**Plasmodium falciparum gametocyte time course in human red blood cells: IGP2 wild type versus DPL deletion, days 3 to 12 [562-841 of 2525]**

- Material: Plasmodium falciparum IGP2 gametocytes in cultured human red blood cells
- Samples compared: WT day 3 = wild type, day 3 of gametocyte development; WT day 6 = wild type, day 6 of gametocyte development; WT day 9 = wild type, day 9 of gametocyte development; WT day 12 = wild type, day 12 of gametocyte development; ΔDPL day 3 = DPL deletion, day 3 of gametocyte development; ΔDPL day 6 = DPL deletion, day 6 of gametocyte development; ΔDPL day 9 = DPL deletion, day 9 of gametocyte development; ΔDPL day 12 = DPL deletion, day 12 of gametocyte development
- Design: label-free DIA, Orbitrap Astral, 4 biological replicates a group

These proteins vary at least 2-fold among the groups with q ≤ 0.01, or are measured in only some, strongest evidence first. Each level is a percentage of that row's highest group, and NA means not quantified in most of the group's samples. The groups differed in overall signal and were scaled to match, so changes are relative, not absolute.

gene name	protein name	WT day 3	WT day 6	WT day 9	WT day 12	ΔDPL day 3	ΔDPL day 6	ΔDPL day 9	ΔDPL day 12
PF3D7_1108800	Uncharacterized protein	26	52	83	83	30	67	99	100
PF3D7_1147300	Uncharacterized protein	100	61	27	27	100	54	36	29
PF3D7_0311800	ATP synthase F0 subunit d-like protein, putative	27	52	87	82	32	65	95	100
PF3D7_1348600	Uncharacterized protein	74	29	19	21	100	36	22	26
PF3D7_0405900	Apical sushi protein	79	32	17	34	100	40	29	49
PF3D7_1344900	Uncharacterized protein	19	28	39	100	20	24	29	28
PF3D7_1417700	DEK-C domain-containing protein	100	66	43	35	84	47	31	21
PF3D7_0509200	Leucine-rich repeat protein	11	39	96	100	10	13	16	14
PF3D7_1017000	DNA polymerase	28	33	46	100	28	23	30	36
Sir2A	NAD-dependent protein deacylase Sir2A	24	62	89	82	32	78	100	99
PF3D7_1241200	Uncharacterized protein	27	48	100	93	28	31	40	29
PF3D7_0201900	Erythrocyte membrane protein 3	100	49	25	24	90	40	25	23
PF3D7_1429200	AP2 domain transcription factor AP2-O3, putative	86	82	30	24	100	71	35	27
PF3D7_0824300	GTP-binding protein Obg2, putative	22	50	100	61	21	47	82	67
PF3D7_1472900	Dihydroorotase, putative	100	42	37	29	76	29	26	25
PF3D7_1319600	ACDC domain-containing protein, putative	84	73	28	27	100	66	34	30
PF3D7_0304100	Inner membrane complex protein 1e, putative	93	29	12	17	100	28	13	17
PF3D7_0532100	Early transcribed membrane protein 5	100	57	27	26	63	39	16	23
PF3D7_0915700	Cytochrome c oxidase subunit ApiCOX30, putative	23	57	96	92	25	59	86	100
PF3D7_1342100	Aconitate hydratase	27	43	72	88	29	48	80	100
PF3D7_1004300	E3 ubiquitin-protein ligase, putative	98	56	27	37	100	45	24	28
PF3D7_0510300	Stripes inner membrane complex protein, putative	59	100	64	26	79	82	49	21
PF3D7_1355600	PhIL1 interacting protein PIP1	45	97	75	28	61	100	48	27
PF3D7_0700800	Pfmc-2TM Maurer's cleft two transmembrane protein	100	28	9	8	33	7	NA	NA
PF3D7_0319000	P-type ATPase, putative	27	52	85	84	37	73	100	99
OAT	Ornithine aminotransferase	36	71	83	75	26	70	70	100
PCNA1	Proliferating cell nuclear antigen 1	19	28	31	100	16	22	19	32
PF3D7_1229100	Multidrug resistance-associated protein 2	100	41	29	24	99	39	21	22
PF3D7_1327300	Uncharacterized protein	35	100	54	29	50	92	36	26
PF3D7_1431600	Succinate--CoA ligase [ADP-forming] subunit beta, mitochondrial	27	43	67	100	32	40	64	94
PF3D7_0322800	Uncharacterized protein	5	29	61	100	15	9	13	14
CDPK1	Calcium-dependent protein kinase 1	26	54	100	82	30	48	52	50
PF3D7_1366500	Nucleoside diphosphate kinase	21	45	42	83	22	50	53	100
PF3D7_1134900	Uncharacterized protein	9	33	81	100	12	7	16	18
PF3D7_1450000	Serine/threonine protein kinase, putative	93	56	28	17	100	49	22	23
PF3D7_1143200	DnaJ protein, putative	100	44	30	22	99	48	36	28
PF3D7_1435600	Uncharacterized protein	83	73	47	30	100	63	41	27
PF3D7_1142800	ATP synthase-associated protein, putative	28	47	77	80	31	61	89	100
PF3D7_1449500	AP2 domain transcription factor AP2-O5, putative	97	76	39	34	100	54	38	28
PF3D7_0824400	Nucleoside transporter 2	97	70	38	26	100	63	32	28
PF3D7_0422600	Uncharacterized protein	24	46	67	80	28	54	78	100
PF3D7_1363200	Bifunctional polynucleotide phosphatase/kinase	100	44	53	84	89	29	28	34
PF3D7_1034400	Succinate dehydrogenase [ubiquinone] flavoprotein subunit, mitochondrial	28	56	90	66	32	74	100	89
PF3D7_0802900	Uncharacterized protein	26	53	83	76	28	63	94	100
PF3D7_1211500	Mitochondrial ribosomal protein S18, putative	27	67	100	64	24	49	64	56
PF3D7_0513100	Apicomplexan specific coiled coil protein	90	33	12	17	100	31	16	20
PF3D7_0506900	Rhomboid-like protease	74	45	25	26	100	57	30	31
PF3D7_0832200.1	Plasmodium RESA N-terminal domain-containing protein	100	71	37	34	61	42	21	23
PF3D7_1369100	Uncharacterized protein	20	29	67	76	23	48	94	100
PF3D7_1468000	Uncharacterized protein	13	26	77	100	10	14	14	15
PF3D7_0502400	Merozoite surface protein 8	69	94	53	28	82	100	38	32
PF3D7_1133400	Apical membrane antigen 1	93	40	21	38	100	43	34	49
PF3D7_0728300	Uncharacterized protein	22	57	100	61	19	48	71	58
SUB1	Subtilisin-like protease 1	85	38	16	26	100	39	18	29
PF3D7_1320800	dihydrolipoyllysine-residue succinyltransferase	26	47	85	77	26	64	100	91
PF3D7_1456000	AP2 domain transcription factor, putative	92	50	22	19	100	39	20	16
TRX1	Thioredoxin 1	22	54	88	100	24	65	81	99
PF3D7_0419700	Apical merozoite protein	79	33	18	24	100	37	18	27
PF3D7_0620600	Uncharacterized protein	6	25	91	100	NA	5	10	10
GAP45	Glideosome-associated protein 45	27	59	79	92	33	71	100	86
PF3D7_0423700	Early transcribed membrane protein 4	99	34	21	22	100	33	20	23
PF3D7_1229400	L-dopachrome isomerase	23	57	50	73	23	59	47	100
PF3D7_0830400	CRA domain-containing protein, putative	100	46	22	24	96	52	26	30
PF3D7_0409600	Replication protein A1, large subunit	32	29	43	86	35	40	76	100
PF3D7_1127000	Protein phosphatase, putative	100	44	28	30	89	46	26	30
PF3D7_0322200	Uncharacterized protein	25	100	100	62	24	80	97	79
CERLI1	Rhoptry surface protein CERLI1	95	29	21	29	100	37	31	37
PF92	Merozoite surface protein P92	100	52	29	30	100	46	26	33
SHMT	Serine hydroxymethyltransferase	29	59	75	96	29	66	74	100
PF3D7_1324300	Uncharacterized protein	26	45	71	56	34	75	100	76
PF3D7_1372000	Plasmodium RESA N-terminal domain-containing protein	100	54	27	22	91	41	24	19
PF3D7_0611300	ATP synthase-associated protein, putative	29	50	76	79	33	63	90	100
PF3D7_0532300	Plasmodium RESA N-terminal domain-containing protein	100	44	20	23	60	26	15	18
PF3D7_1443900	Heat shock protein 90, putative	100	54	37	32	69	48	27	35
PF3D7_1028600	Uncharacterized protein	18	58	100	76	22	71	92	91
PF3D7_0214900	Rhoptry neck protein 6	76	41	23	21	100	40	18	24
PF3D7_0931600	Cilia- and flagella-associated protein 299	6	27	91	100	6	10	12	10
PF3D7_0502500	Uncharacterized protein	26	78	100	71	28	77	69	62
PF3D7_0919900	Regulator of chromosome condensation-PP1-interacting protein	76	50	29	24	100	47	35	29
PF3D7_0933800	Tubulin delta chain	6	25	87	100	9	7	13	12
PF3D7_1337700	Phosphoinositide-binding protein PH2	18	25	67	58	23	37	100	80
PF3D7_1401400	Early transcribed membrane protein 14.1	57	26	18	26	100	70	54	68
PF3D7_0811600	Uncharacterized protein	99	71	45	32	100	56	30	30
PF3D7_1436000	Glucose-6-phosphate isomerase	29	51	75	93	22	49	91	100
PF3D7_0416000	RNA-binding protein, putative	97	49	31	33	100	38	29	30
PF3D7_1027300	Peroxiredoxin	100	49	27	41	96	55	43	50
PF3D7_0525300	Uncharacterized protein	87	100	23	19	99	48	14	16
PF3D7_1477200	Uncharacterized protein	100	42	21	18	72	25	14	18
PF3D7_0316500	Kinetochore protein NUF2, putative	98	61	55	59	100	39	29	30
PF3D7_0211500	GAF domain-related protein, putative	29	70	100	83	37	86	100	90
PF3D7_0801000	Plasmodium RESA N-terminal domain-containing protein	100	70	35	31	78	45	30	28
PF3D7_0816200	Vacuolar protein sorting-associated protein 2, putative	24	58	77	86	27	62	100	99
PF3D7_1113700	Lactoylglutathione lyase	28	84	100	86	27	82	84	98
PF3D7_1125200	Ubiquitin-like domain-containing protein	29	52	72	74	40	72	96	100
PF3D7_0620100	ATP synthase-associated protein, putative	26	48	82	76	29	59	89	100
PF3D7_0310400	N-acetylgalactosaminide beta-1,3-galactosyltransferase	71	47	20	29	100	69	39	50
PF3D7_1358600	Zinc finger protein, putative	95	82	57	74	100	55	28	23
PF3D7_1008600	Zinc finger (CCCH type) protein, putative	12	60	96	79	14	65	98	100
PF3D7_1011000	Inner membrane complex sub-compartment protein 1	27	70	100	82	28	55	61	56
PF3D7_1356500	Uncharacterized protein	20	60	87	74	28	78	99	100
PF3D7_0202000	Knob-associated histidine-rich protein	93	53	23	31	100	42	24	31
PF3D7_1434600	Methionine aminopeptidase 2	100	51	25	41	76	39	37	38
PF3D7_1133800	RNA (Uracil-5-)methyltransferase, putative	100	53	30	31	97	41	31	33
PF3D7_1344300	Zinc finger protein, putative	96	39	23	30	100	32	27	29
PF3D7_1470600	RAP protein, putative	99	57	35	24	100	49	36	28
PF3D7_0504600	3-methyl-2-oxobutanoate dehydrogenase (2-methylpropanoyl-transferring)	32	59	100	87	29	46	68	82
PF3D7_0307300	Microtubule-associated protein RP/EB family, putative	36	98	96	100	36	48	36	30
PF3D7_1026300	Uncharacterized protein	23	23	52	78	33	39	86	100
PF3D7_1476500	Uncharacterized protein	90	54	37	29	100	50	32	30
PF3D7_1208500	Uncharacterized protein	23	27	49	79	25	39	86	100
PF3D7_0729800	Dynein light chain, putative	NA	24	86	100	NA	NA	9	13
PF3D7_0104800	Novel putative transporter 1, putative	81	47	39	35	100	39	21	23
PF3D7_0501000	Uncharacterized protein	100	53	30	33	79	39	25	26
PF3D7_0716300	CCAAT-box DNA binding protein subunit B	93	40	26	32	100	42	30	35
PF3D7_1114600	Uncharacterized protein	16	39	50	100	12	25	29	42
PF3D7_0321400	Protein kinase, putative	76	23	12	14	100	29	17	17
PF3D7_0905000	Thioredoxin-like protein	30	56	88	78	36	70	94	100
PF3D7_0314400	Serine/threonine-protein phosphatase	22	31	45	100	18	22	22	35
PF3D7_1403100	Condensin complex subunit 1, putative	36	29	44	100	35	24	44	54
PF3D7_1401900	Leucine-rich repeat protein	19	58	79	100	16	20	25	30
PF3D7_1236200	Vacuolar import/degradation Vid27 C-terminal domain-containing protein	100	35	27	30	77	54	36	35
PF3D7_1436500	GTP-binding protein, putative	26	68	100	57	23	51	67	50
PF3D7_1336300	Uncharacterized protein	20	52	100	84	16	17	18	14
PF3D7_1401600	Plasmodium RESA N-terminal domain-containing protein	85	46	25	37	100	48	24	41
PF3D7_1219000	Formin 2	72	64	35	30	100	68	38	31
MAL13P1.147	Uncharacterized protein MAL13P1.147	NA	8	55	100	NA	8	9	17
PF3D7_0417900	Uncharacterized protein	21	58	68	100	16	29	33	42
PF3D7_1449100	CLASP domain-containing protein, putative	58	100	46	38	72	66	35	29
PF3D7_1110800	Calmodulin binding protein	30	47	100	67	21	15	20	20
PF3D7_0928600	Uncharacterized protein	100	75	33	21	97	43	17	14
PF3D7_0707300	Rhoptry-associated membrane antigen	81	34	16	31	100	41	22	34
PF3D7_0818600	BEM46-like protein, putative	27	17	35	61	37	27	76	100
PF3D7_0522600	Inner membrane complex protein	29	62	100	75	29	42	48	39
PF3D7_1454300	SNF1-related serine/threonine protein kinase KIN	19	51	100	65	29	57	89	83
PF3D7_1218700	Uncharacterized protein	19	42	91	100	14	16	17	14
PF3D7_0217000	Uncharacterized protein	17	58	83	70	23	67	100	86
PF3D7_0924500	Uncharacterized protein	23	54	82	75	30	71	100	93
PF3D7_1311300	ATP synthase subunit gamma	30	54	89	84	32	65	93	100
PF3D7_0611600	Basal complex transmembrane protein 1	82	35	15	21	100	45	20	20
PF3D7_0927100	Uncharacterized protein	27	46	71	79	31	58	86	100
PF3D7_0715200	Uncharacterized protein	72	60	27	29	100	52	32	31
PF3D7_0521800	AFG1-like ATPase, putative	28	47	79	78	32	57	97	100
PF3D7_1474200	Uncharacterized protein	20	33	100	96	25	25	24	26
PF3D7_0923700	Uncharacterized protein	7	49	89	100	11	14	23	28
PF3D7_0724600	Protein kinase, putative	31	44	100	66	36	30	55	32
PF3D7_0408400	Uncharacterized protein	28	67	100	64	25	52	73	58
PF3D7_1215000		34	60	100	99	30	53	79	90
PF3D7_1016400	non-specific serine/threonine protein kinase	100	52	27	24	76	39	22	21
PF3D7_1332200	Uncharacterized protein	80	30	13	25	100	35	19	22
PF14_0257	Acidic leucine-rich nuclear phosphoprotein 32-related protein	22	28	25	100	15	20	25	28
PF3D7_1365400	Ubiquitin-activating enzyme	91	93	64	43	100	72	38	30
PF3D7_0107400	ATP synthase-associated protein, putative	29	50	81	75	35	65	93	100
PF3D7_1024400	Uncharacterized protein	10	37	89	100	NA	10	19	21
PF3D7_1312600	2-oxoisovalerate dehydrogenase subunit alpha	34	61	100	91	28	46	58	75
PF3D7_1115600	Peptidyl-prolyl cis-trans isomerase	100	34	32	37	88	25	26	33
PF3D7_1136000	Uncharacterized protein	27	37	100	97	24	22	36	31
PF3D7_1464600	Serine/threonine protein phosphatase UIS2, putative	91	78	53	32	100	83	45	34
PF3D7_1001600	Exported lipase 2	100	55	18	23	75	36	19	23
PF3D7_1003400	Uncharacterized protein	64	67	31	25	100	57	40	33
PF3D7_1037900	Uncharacterized protein	20	36	84	77	23	43	91	100
PF3D7_1020500	Ribosomal silencing factor RsfS, putative	23	51	98	79	23	45	92	100
PF3D7_1345900	Kinetochore protein SPC25	100	63	61	63	100	41	31	33
PF3D7_0319900	Uncharacterized protein	28	62	78	78	28	75	80	100
PF3D7_1133200	Erythrocyte membrane protein pfemp3	84	58	31	34	100	54	40	40
PF3D7_0312200	Tetratricopeptide repeat protein, putative	41	54	100	88	36	28	28	22
PF3D7_1425700	Uncharacterized protein	31	52	77	62	40	86	100	86
PF3D7_1418300	Calmodulin, putative	26	100	95	37	19	39	35	27
PF3D7_1336400	RanBPM and CLTH-like protein, putative	28	51	80	100	31	54	75	79
PF3D7_0215200	Uncharacterized protein	20	50	76	31	36	100	64	40
PF3D7_0936100	Early transcribed membrane protein	100	39	24	16	88	45	25	27
PF3D7_1420900	mannose-1-phosphate guanylyltransferase	22	31	49	65	24	36	58	100
PF3D7_0721100	Uncharacterized protein	100	43	29	28	100	48	33	37
PF3D7_1125100	ATP synthase F0 subunit b-like protein, putative	32	58	94	84	38	73	96	100
PF3D7_1478600	EMP1-trafficking protein	100	43	21	16	96	34	25	26
PF3D7_1312900	Eukaryotic translation initation factor 4 gamma	84	56	30	39	100	56	43	41
PF3D7_1427500	DNA mismatch repair protein MSH2, putative	100	38	27	56	92	35	36	57
PF3D7_1448400	Ubiquitin-protein ligase, putative	90	70	48	31	100	75	47	38
PF3D7_1310000	ATP synthase subunit O, mitochondrial, putative	32	57	90	84	34	66	91	100
PF3D7_0217100	ATP synthase subunit alpha	32	57	87	85	34	68	95	100
PF3D7_1360000	ATP synthase-associated protein, putative	29	54	82	84	34	68	89	100
PF3D7_1231400	Amino acid transporter, putative	32	46	96	100	42	51	82	74
PF3D7_0815800	Vacuolar protein sorting-associated protein 9, putative	90	51	28	31	100	54	36	34
PF3D7_1417900	ATP synthase-associated protein, putative	27	47	67	85	33	61	80	100
PF3D7_1458700	Exonuclease V, mitochondrial, putative	24	25	45	100	27	23	49	54
PF3D7_0709500	Uncharacterized protein	25	30	38	83	30	40	61	100
PF3D7_0907500	Stripes inner membrane complex protein	63	100	71	29	74	82	48	27
PF3D7_0720900	Tetratricopeptide repeat protein, putative	18	53	73	100	18	50	60	77
PF3D7_0625700	Uncharacterized protein	29	46	81	79	32	59	89	100
PF3D7_1461900	valine--tRNA ligase	30	72	63	78	39	96	77	100
PF3D7_1023200	Orotidine 5'-phosphate decarboxylase	26	69	80	86	22	66	73	100
PF3D7_0409000	Uncharacterized protein	32	65	77	80	38	66	97	100
PF3D7_1200600	Erythrocyte membrane protein 1, PfEMP1	87	48	32	27	100	48	34	32
PF3D7_1323700	Glideosome associated protein with multiple membrane spans 1	30	73	100	92	37	82	93	95
PF3D7_0811000	Cullin-1, putative	31	45	56	100	30	31	34	49
PF3D7_1443500	Poly(A)-specific ribonuclease PARN, putative	100	57	62	39	79	35	31	22
PF3D7_1308500	Uncharacterized protein	16	40	70	91	20	41	67	100
PF3D7_1034100	Uncharacterized protein	NA	7	27	64	NA	11	28	100
PF3D7_0508900	Uncharacterized protein	95	63	31	23	100	57	28	27
PF3D7_1419000	FHA domain-containing protein	87	59	30	27	100	59	33	32
PF3D7_0904000	GTPase-activating protein, putative	30	65	76	89	35	69	70	100
PF3D7_1104300	Uncharacterized protein	100	51	35	25	78	42	26	24
PF3D7_1014300	SPRY domain-containing protein, putative	31	52	87	100	38	63	88	81
PF3D7_0403100	Regulator of chromosome condensation, putative	32	53	81	58	37	77	100	78
PF3D7_1425900	Protein HGH1 N-terminal domain-containing protein	95	44	28	27	100	51	37	37
PF3D7_1030200	Claudin-like apicomplexan microneme protein, putative	81	32	14	25	100	39	18	27
PF3D7_0522400	Chorein N-terminal domain-containing protein	30	51	82	67	37	67	100	77
TPI	Triosephosphate isomerase	32	66	69	100	23	57	74	98
PF3D7_1201700	Uncharacterized protein	19	57	100	79	23	58	96	81
PF3D7_1141000	Uncharacterized protein	24	72	59	69	37	95	100	83
PF3D7_1224000	GTP cyclohydrolase 1	100	70	39	37	92	62	36	29
PF3D7_0622200	Threonylcarbamoyladenosine tRNA methylthiotransferase	91	42	31	24	100	49	40	30
PF3D7_0917200	Uncharacterized protein	19	57	86	87	33	66	81	100
PF3D7_1407200	t-SNARE coiled-coil homology domain-containing protein	32	70	100	79	45	80	92	89
PF3D7_1019200	Uncharacterized protein	9	12	51	60	11	23	69	100
PF3D7_0612900	Nucleolar GTP-binding protein 1	100	44	33	39	86	37	40	43
PF3D7_0731300	Plasmodium RESA N-terminal domain-containing protein	100	45	16	21	90	47	41	23
PF3D7_1305800	Uncharacterized protein	16	27	50	64	17	37	93	100
PF3D7_1313300	peptidylprolyl isomerase	19	25	77	44	25	48	100	61
PF3D7_0923100	OTU domain-containing protein, putative	19	24	92	100	17	26	56	71
PF3D7_1462700	Cytochrome c1, putative	33	58	92	91	40	74	93	100
PF3D7_1218000	Thrombospondin-related apical membrane protein	71	33	18	25	100	47	26	36
PF3D7_1461100	Uncharacterized protein	25	32	46	100	31	40	74	100
PF3D7_1463500	Fam-a protein	25	63	77	78	26	61	70	100
PF3D7_1414500	Atypical protein kinase, ABC-1 family, putative	82	89	57	33	100	90	54	38
PF3D7_1237600	Periodic tryptophan protein 1, putative	100	35	30	29	82	35	35	35
PF3D7_0714500	Transcription elongation factor s-II, putative	32	38	43	100	32	33	36	49
PF3D7_1474000	Uncharacterized protein	83	64	38	34	100	67	36	39
PF3D7_0913000	DUF2423 domain-containing protein	100	28	33	36	88	21	38	42
PF3D7_1141200	ATP synthase-associated protein, putative	25	44	77	79	28	56	85	100
PF3D7_0912600	Uncharacterized protein	19	37	88	100	14	14	20	24
PDEbeta	Dual 3',5'-cyclic-AMP and -GMP phosphodiesterase beta	86	41	23	21	100	54	30	24
PF3D7_1351600	glycerol kinase	13	37	55	86	11	37	46	100
PF3D7_1452200	Aminomethyltransferase, putative	36	47	71	90	32	47	76	100
PF3D7_1371800	Uncharacterized protein	100	28	14	15	71	20	22	7
PF3D7_1401800	Choline kinase	32	78	87	82	43	91	83	100
PF3D7_0303700	Dihydrolipoamide acetyltransferase component of pyruvate dehydrogenase complex	31	60	100	100	27	43	51	73
PF3D7_1346600	DUF6827 domain-containing protein	30	48	89	76	34	64	100	95
PF3D7_1135100	Protein phosphatase PPM8, putative	84	46	27	32	100	46	32	37
PF3D7_1102700	Early transcribed membrane protein 11.1	88	30	15	19	100	52	32	32
PF3D7_1234700	Upregulated in late gametocytes ULG8	74	31	26	24	100	45	34	43
PF3D7_0105900	3'-5' exonuclease	33	77	100	42	25	51	60	38
PF3D7_0708200	Uncharacterized protein	10	28	100	96	10	9	14	16
PF3D7_1229300	Rhoptry protein	72	46	29	33	100	52	32	39
PF3D7_1039000	non-specific serine/threonine protein kinase	100	50	19	23	80	38	24	24
PF3D7_0729100	Allantoicase domain-containing protein	83	67	43	42	100	47	35	34
PF3D7_0714400	Calmodulin, putative	9	70	70	100	7	17	17	19
PF3D7_1134300	Uncharacterized protein	70	49	27	27	100	56	39	36
PF3D7_1315100	Serine/threonine protein kinase PK9	6	14	82	100	NA	10	12	15
PF3D7_0927200	Zinc finger protein, putative	100	69	37	33	84	62	42	39
PF3D7_0928900	Guanylate kinase	24	63	80	89	24	65	71	100
PF3D7_0921000.1	Ubiquitin-conjugating enzyme E2, putative	28	59	94	93	26	60	75	100
PF3D7_1243500	Vacuolar-sorting protein SNF7, putative	23	32	51	82	26	44	81	100
PF3D7_0717300	Transcription initiation factor IIE subunit alpha, putative	93	58	27	32	100	42	27	29
PF3D7_0531300	Uncharacterized protein	20	24	65	59	24	43	100	65
PF3D7_0715500	ATP synthase subunit epsilon, mitochondrial, putative	31	49	82	76	32	56	94	100
SERA5	Serine-repeat antigen protein 5	79	71	25	43	100	63	32	41
PF3D7_1225700	VAC14 domain-containing protein, putative	100	56	41	34	89	60	46	36
PF3D7_1317200	AP2 domain transcription factor AP2-FG, putative	68	100	31	45	81	87	40	49
PF3D7_1025100	glutamine--fructose-6-phosphate transaminase (isomerizing)	33	54	72	76	40	64	93	100
PF3D7_0303200	phosphatidate phosphatase	34	60	78	82	36	61	100	92
PF3D7_1035500	Merozoite surface protein 6	100	23	11	73	58	19	15	73
PF3D7_1026400	Cell division cycle protein 20 homolog, putative	10	62	100	99	NA	13	14	15
PCNA2	Proliferating cell nuclear antigen 2	31	54	67	100	33	55	53	70
PF3D7_0728100	Anaphase-promoting complex subunit 1, putative	27	39	100	98	24	26	31	35
PF3D7_1235100	Hyaluronan/mRNA-binding protein domain-containing protein	9	26	30	100	NA	12	87	81
FP2A	Falcipain-2a	100	49	28	27	97	56	30	36
PF3D7_0320600	Uncharacterized protein	19	23	53	100	19	13	13	17
PF3D7_0801600	Uncharacterized protein	21	35	53	70	19	35	50	100
PF3D7_1108500	Succinate--CoA ligase [ADP-forming] subunit alpha, mitochondrial	31	42	74	96	31	41	73	100
PF3D7_1466500	Uncharacterized protein	83	28	26	13	100	22	16	23
PF3D7_1235700	ATP synthase subunit beta	35	59	91	84	36	69	100	100
PF3D7_1461000	Checkpoint protein	26	25	54	100	35	39	100	99
PF3D7_1406600	ATP-dependent Clp protease regulatory subunit ClpC	100	34	25	23	88	36	24	27
PF3D7_1412300	Nuclear transport factor 2	32	53	77	88	26	52	68	100
PF3D7_0408300	Zinc finger Ran-binding domain-containing protein 2	100	34	19	20	86	31	33	14
PF3D7_1107100	Nucleic acid binding protein, putative	34	77	76	59	43	100	91	71
PF3D7_1240000	3-hydroxyisobutyryl-CoA hydrolase	34	64	100	87	29	64	85	92
PF3D7_1477100	Uncharacterized protein	100	33	12	10	66	18	5	18
PF3D7_1460100	FYVE and coiled-coil domain-containing protein	32	71	81	80	33	84	100	92
PF3D7_0821000	Dynamin N-terminal domain-containing protein	100	57	42	33	99	62	37	32